Proteins of Scenedesmus subspicatus cultures 20 hours after exposure to Daphnia infochemicals, with planktonic and floc fractions

Cultures of the freshwater green alga Scenedesmus subspicatus were given one of three additions and harvested 20 hours later. Controls received extra culture medium. A second set received ASTM hard water, the medium used to raise the water flea Daphnia magna. The third received filtered water in which Daphnia had been grazing, which carries chemical cues (infochemicals) that lead the alga to form defensive colonies and sticky aggregates called flocs. The infochemical-treated cultures were split into a settled floc fraction, made up mostly of single cells, and a planktonic fraction, made up mostly of colonies. Because the alga has no annotated genome, proteins were identified through homologous sequences from other green algae and cyanobacteria.

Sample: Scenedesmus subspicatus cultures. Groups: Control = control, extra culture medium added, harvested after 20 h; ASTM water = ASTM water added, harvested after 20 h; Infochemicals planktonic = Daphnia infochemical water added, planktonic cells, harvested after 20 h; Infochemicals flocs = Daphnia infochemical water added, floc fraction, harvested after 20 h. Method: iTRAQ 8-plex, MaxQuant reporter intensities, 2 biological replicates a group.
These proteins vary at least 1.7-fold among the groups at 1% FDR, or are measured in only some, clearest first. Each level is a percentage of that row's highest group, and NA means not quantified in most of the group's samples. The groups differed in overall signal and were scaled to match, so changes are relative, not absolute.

psbB (Photosystem II CP47 reaction center protein) [Q1KVV6] from Tetradesmus obliquus: Control = 25, ASTM water = 58, Infochemicals planktonic = 35, Infochemicals flocs = 100; psaC (Photosystem I iron-sulfur center) [Q00914] from Chlamydomonas reinhardtii: Control = 44, ASTM water = 41, Infochemicals planktonic = 41, Infochemicals flocs = 100; petB (Cytochrome b6) [Q1KVT2] from Chlamydomonas reinhardtii: Control = 39, ASTM water = 44, Infochemicals planktonic = 100, Infochemicals flocs = 67; ALDCHL (Fructose-bisphosphate aldolase 1, chloroplastic) [Q42690] from Chlamydomonas reinhardtii: Control = 74, ASTM water = 100, Infochemicals planktonic = 45, Infochemicals flocs = 66; rps12 (40S ribosomal protein S12) [D8UFR3] from Volvox carteri: Control = 100, ASTM water = 44, Infochemicals planktonic = 83, Infochemicals flocs = 66; psbC (Photosystem II CP43 reaction center protein) [Q1KVY2] from Chlamydomonas reinhardtii: Control = 45, ASTM water = 76, Infochemicals planktonic = 62, Infochemicals flocs = 100; psbD (Photosystem II D2 protein) [P06007] from Chlamydomonas reinhardtii: Control = 50, ASTM water = 85, Infochemicals planktonic = 69, Infochemicals flocs = 100; rbcL (Ribulose bisphosphate carboxylase large chain) [E9NPX3] from Coccomyxa subellipsoidea: Control = 97, ASTM water = 100, Infochemicals planktonic = 56, Infochemicals flocs = 71.

Most of the proteins that vary belong to the photosynthetic machinery: the photosystem II core subunits CP47, CP43 and D2 and the photosystem I iron-sulfur protein PsaC all peak in the floc fraction, while cytochrome b6 peaks in the planktonic cells. Rubisco large chain and chloroplast fructose-bisphosphate aldolase are lowest in the planktonic fraction. The floc and planktonic groups differ in how the cells are organized (single cells versus colonies), not only in treatment.